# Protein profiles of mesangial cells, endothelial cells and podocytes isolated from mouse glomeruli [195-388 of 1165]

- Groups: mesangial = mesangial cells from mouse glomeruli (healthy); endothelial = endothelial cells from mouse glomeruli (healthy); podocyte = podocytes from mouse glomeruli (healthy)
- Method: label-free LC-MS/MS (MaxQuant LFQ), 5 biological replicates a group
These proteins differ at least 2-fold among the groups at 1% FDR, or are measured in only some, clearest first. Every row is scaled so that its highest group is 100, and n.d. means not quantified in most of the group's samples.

gene_name	description	mesangial	endothelial	podocyte
Cd82	CD82 antigen	100	9	89
Pygm	Glycogen phosphorylase, muscle form	100	18	8
Arhgap31	Rho GTPase-activating protein 31	12	100	n.d.
Swap70	Switch-associated protein 70	17	100	7
Myh9	Myosin-9	100	21	31
Stxbp2	Syntaxin-binding protein 2	9	7	100
Lrrc1	Leucine-rich repeat-containing protein 1	5	n.d.	100
Numb	Protein numb homolog	14	100	14
Tagln	Transgelin	2	2	100
Mapk12	Mitogen-activated protein kinase 12	8	100	n.d.
Cnp	2',3'-cyclic-nucleotide 3'-phosphodiesterase	11	100	64
Rdx	Radixin	15	100	26
Tns1	Tensin-1	100	47	14
Crip2	Cysteine-rich protein 2	59	100	13
Mrc1	Macrophage mannose receptor 1	100	4	n.d.
Gpd1	Glycerol-3-phosphate dehydrogenase [NAD(+)], cytoplasmic	7	5	100
Slc27a3	Long-chain fatty acid transport protein 3	18	13	100
C1qtnf1	Complement C1q tumor necrosis factor-related protein 1	7	n.d.	100
Eml2	Echinoderm microtubule-associated protein-like 2	30	10	100
Plcg1	1-phosphatidylinositol 4,5-bisphosphate phosphodiesterase gamma-1	35	100	12
Icam1	Intercellular adhesion molecule 1	9	100	6
Sipa1	Signal-induced proliferation-associated protein 1	56	100	7
Pld1	Phospholipase D1	16	18	100
Map3k20	Mitogen-activated protein kinase kinase kinase 20	100	10	41
Casp8	Caspase-8	22	100	10
Col6a3	Collagen, type VI, alpha 3	100	10	14
Csrp2	Cysteine and glycine-rich protein 2	42	12	100
C2cd2	C2 domain-containing protein 2	15	100	14
Letmd1	LETM1 domain-containing protein 1	23	8	100
Pcdh12	Protocadherin-12	100	8	n.d.
Slc25a35	Solute carrier family 25 member 35	100	12	35
Tkfc	Triokinase/FMN cyclase	9	6	100
Hspb1	Heat shock protein beta-1	3	100	26
Inpp5a	Inositol polyphosphate-5-phosphatase A	82	100	13
Col6a1	Collagen alpha-1(VI) chain	100	10	15
Cenpv	Centromere protein V	18	11	100
Trip6	Thyroid receptor-interacting protein 6	100	11	34
Dlc1	Rho GTPase-activating protein 7	11	100	12
Slc43a3	Equilibrative nucleobase transporter 1	9	100	n.d.
Slmap	Sarcolemmal membrane-associated protein	100	42	12
Lamb1	Laminin subunit beta-1	100	41	16
Pdlim2	PDZ and LIM domain protein 2	6	26	100
Septin10	Septin-10	22	100	9
Cnn2	Calponin-2	100	21	12
Septin5	Septin-5	100	12	8
Capn5	Calpain-5	16	100	n.d.
Tpm1	Tropomyosin 1, alpha	100	9	20
Myl12a	Myosin, light chain 12A, regulatory, non-sarcomeric	100	16	34
Jup	Junction plakoglobin	12	100	9
Clic5	Chloride intracellular channel protein 5	5	65	100
Cyp27a1	Sterol 26-hydroxylase, mitochondrial	15	n.d.	100
Cfl2	Cofilin-2	62	17	100
Lrrfip1	Leucine-rich repeat flightless-interacting protein 1	20	13	100
Add2	Beta-adducin	100	13	n.d.
Oplah	5-oxoprolinase	29	14	100
Dtnb	Dystrobrevin beta	100	15	95
C4b	Complement C4-B	100	33	6
Mcam	Cell surface glycoprotein MUC18	100	15	n.d.
Arhgap26	Rho GTPase-activating protein 26	13	100	n.d.
Dlg1	Disks large homolog 1	70	18	100
Col6a2	Collagen alpha-2(VI) chain	100	13	17
Csrp1	Cysteine and glycine-rich protein 1	100	17	12
Myo1c	Unconventional myosin-Ic	25	100	19
Plxnb2	Plexin-B2	78	18	100
Peak1	Inactive tyrosine-protein kinase PEAK1	100	93	11
Tubb2b	Tubulin beta-2B chain	5	11	100
Csk	Tyrosine-protein kinase CSK	100	15	11
Sntb2	Beta-2-syntrophin	61	21	100
Mthfd1	C-1-tetrahydrofolate synthase, cytoplasmic	10	38	100
Fbn1	Fibrillin-1	100	7	n.d.
Cd2ap	CD2-associated protein	13	22	100
Wls	Protein wntless homolog	100	15	88
Ctnna1	Catenin alpha-1	22	100	16
Map1b	Microtubule-associated protein 1B	n.d.	10	100
Specc1	Cytospin-B	100	16	n.d.
Prkca	Protein kinase C alpha type	100	10	17
Aldh3b1	Aldehyde dehydrogenase family 3 member B1	100	30	13
Pdia5	Protein disulfide-isomerase A5	23	100	17
Prkd2	Serine/threonine-protein kinase D2	27	100	14
Cyp20a1	Cytochrome P450 20A1	100	92	18
Cyp2d22	Cytochrome P450	13	100	54
Snx33	Sorting nexin-33	100	13	13
Ripor1	Rho family-interacting cell polarization regulator 1	14	90	100
Ighm	Immunoglobulin heavy constant mu	100	34	12
Git1	ARF GTPase-activating protein GIT1	31	100	22
Abcb7	Iron-sulfur clusters transporter ABCB7, mitochondrial	44	17	100
Asap1	Arf-GAP with SH3 domain, ANK repeat and PH domain-containing protein 1	62	100	17
Prkci	Protein kinase C iota type	11	n.d.	100
Cpne2	Copine-2	100	43	13
Pacsin3	Protein kinase C and casein kinase II substrate protein 3	98	17	100
Sorbs3	Vinexin	91	100	23
Efnb1	Ephrin-B1	15	18	100
Plcl1	Inactive phospholipase C-like protein 1	100	n.d.	18
Ddah2	Putative hydrolase DDAH2	30	100	10
Luzp1	Leucine zipper protein 1	100	82	10
Man1a2	Mannosyl-oligosaccharide 1,2-alpha-mannosidase IB	n.d.	5	100
Plcb3	1-phosphatidylinositol 4,5-bisphosphate phosphodiesterase beta-3	100	81	12
Eml1	Echinoderm microtubule-associated protein-like 1	15	100	12
Parp3	Protein mono-ADP-ribosyltransferase PARP3	100	45	18
Syne1	Nesprin-1	24	100	87
Tspan9	Tetraspanin-9	100	35	8
Gbp9	Guanylate-binding protein 9	13	100	n.d.
Acsl4	Long-chain-fatty-acid--CoA ligase 4	19	36	100
Dpysl3	Dihydropyrimidinase-like 3	55	100	16
Lims2	LIM and senescent cell antigen-like-containing domain protein 2	17	100	92
Pitpnm2	Membrane-associated phosphatidylinositol transfer protein 2	n.d.	100	14
Cavin1	Caveolae-associated protein 1	12	100	38
Vamp3	Vesicle-associated membrane protein 3	22	100	34
Isyna1	Inositol-3-phosphate synthase 1	100	24	34
Lmcd1	LIM and cysteine-rich domains protein 1	100	45	10
Rap2a	Ras-related protein Rap-2a	100	34	16
Acap2	Arf-GAP with coiled-coil, ANK repeat and PH domain-containing protein 2	21	100	12
S100a13	Protein S100-A13	10	100	10
Rras2	Ras-related protein R-Ras2	63	23	100
Tpm3	Tropomyosin 3, gamma	100	27	20
P3h2	Prolyl 3-hydroxylase 2	13	n.d.	100
Add1	Alpha-adducin	73	100	21
Ikbkb	Inhibitor of nuclear factor kappa-B kinase subunit beta	18	100	44
Cd9	CD9 antigen	n.d.	100	12
Inpp1	Inositol polyphosphate 1-phosphatase	26	100	13
Ehd1	EH domain-containing protein 1	22	100	40
Tspan14	Tetraspanin-14	19	100	19
Palm	Paralemmin-1	18	100	26
Utrn	Utrophin	26	33	100
Pgm3	Phosphoacetylglucosamine mutase	24	18	100
Parp4	Protein mono-ADP-ribosyltransferase PARP4	13	22	100
Afap1	Actin filament-associated protein 1	100	17	71
Add3	Gamma-adducin	33	100	25
Myzap	Myocardial zonula adherens protein	n.d.	16	100
Nr2f2	COUP transcription factor 2	100	12	32
Epn3	Epsin-3	12	13	100
Acot7	Cytosolic acyl coenzyme A thioester hydrolase	100	13	67
Arpc4	Actin-related protein 2/3 complex subunit 4	74	28	100
Camk2g	Calcium/calmodulin-dependent protein kinase type II subunit gamma	100	36	22
Dnmt1	DNA (cytosine-5)-methyltransferase 1	52	100	18
Arpc5l	Actin-related protein 2/3 complex subunit 5-like protein	70	21	100
Clic1	Chloride intracellular channel protein 1	31	100	17
Nos1ap	Carboxyl-terminal PDZ ligand of neuronal nitric oxide synthase protein	n.d.	15	100
Myct1	Myc target protein 1	15	100	n.d.
Itpr2	Inositol 1,4,5-trisphosphate-gated calcium channel ITPR2	12	100	n.d.
Rapgef3	Rap guanine nucleotide exchange factor 3	17	36	100
Ralb	Ras-related protein Ral-B	91	100	15
Kif13b	Kinesin-like protein	20	51	100
Ddi2	Protein DDI1 homolog 2	23	100	16
Fahd2a	Oxaloacetate tautomerase Fahd2a, mitochondrial	23	18	100
Fgd5	FYVE, RhoGEF and PH domain-containing protein 5	27	100	n.d.
Fut8	Alpha-(1,6)-fucosyltransferase	20	33	100
Limd1	LIM domain-containing protein 1	100	18	20
Ergic1	Endoplasmic reticulum-Golgi intermediate compartment protein 1	100	17	40
Fhl1	Four and a half LIM domains protein 1	100	32	17
Myl12b	Myosin regulatory light chain 12B	100	27	24
Fscn1	Fascin	16	100	n.d.
Efhd2	EF-hand domain-containing protein D2	88	19	100
Myl6	Myosin light polypeptide 6	100	21	43
Nck1	SH2/SH3 adapter protein Nck1	23	100	19
Tmpo	Lamina-associated polypeptide 2, isoforms alpha/zeta	68	100	22
Ctnnb1	Catenin beta-1	31	100	23
Zyx	Zyxin	100	10	17
Mical1	[F-actin]-monooxygenase MICAL1	100	21	n.d.
Uaca	Uveal autoantigen with coiled-coil domains and ankyrin repeats	100	27	25
Blmh	Bleomycin hydrolase	100	56	19
Rin3	Ras and Rab interactor 3	30	100	16
Ppp1r12a	Protein phosphatase 1 regulatory subunit 12A	100	36	26
Ptk7	Inactive tyrosine-protein kinase 7	100	24	69
Aoc3	Amine oxidase [copper-containing] 3	100	15	18
Npnt	Nephronectin	100	21	41
Oat	Ornithine aminotransferase, mitochondrial	100	22	47
Sord	Sorbitol dehydrogenase	11	9	100
Dgkh	Diacylglycerol kinase eta	15	100	28
Soat1	Sterol O-acyltransferase 1	100	18	10
B3glct	Beta-1,3-glucosyltransferase	100	16	n.d.
Fabp5	Fatty acid-binding protein 5	n.d.	100	10
Cdk17	Cyclin-dependent kinase 17	15	100	20
Myo5b	Unconventional myosin-Vb	16	12	100
Vamp8	Vesicle-associated membrane protein 8	21	100	69
Fmnl3	Formin-like protein 3	82	100	19
Pnpla6	Patatin-like phospholipase domain-containing protein 6	21	100	36
Itga3	Integrin alpha-3	24	33	100
Stx2	Syntaxin-2	45	100	17
Slc9a1	Sodium/hydrogen exchanger 1	100	25	29
Rab6b	Ras-related protein Rab-6B	100	9	n.d.
Sfxn3	Sideroflexin-3	68	100	27
Snx18	Sorting nexin-18	100	20	47
Marcks	Myristoylated alanine-rich C-kinase substrate	100	28	12
Tln2	Talin-2	100	29	95
Wars1	Tryptophan--tRNA ligase, cytoplasmic	26	100	66
Sgpl1	Sphingosine-1-phosphate lyase 1	100	20	69
Mindy1	Ubiquitin carboxyl-terminal hydrolase MINDY-1	32	100	20
Rasgrp2	RAS guanyl-releasing protein 2	100	16	n.d.
Ldlrap1	Low density lipoprotein receptor adapter protein 1	100	14	45
Wdfy1	WD repeat and FYVE domain-containing protein 1	13	100	31
Atp6v0a1	V-type proton ATPase 116 kDa subunit a 1	28	33	100
Prrc2a	Protein PRRC2A	25	100	14
Actbl2	Beta-actin-like protein 2	100	11	63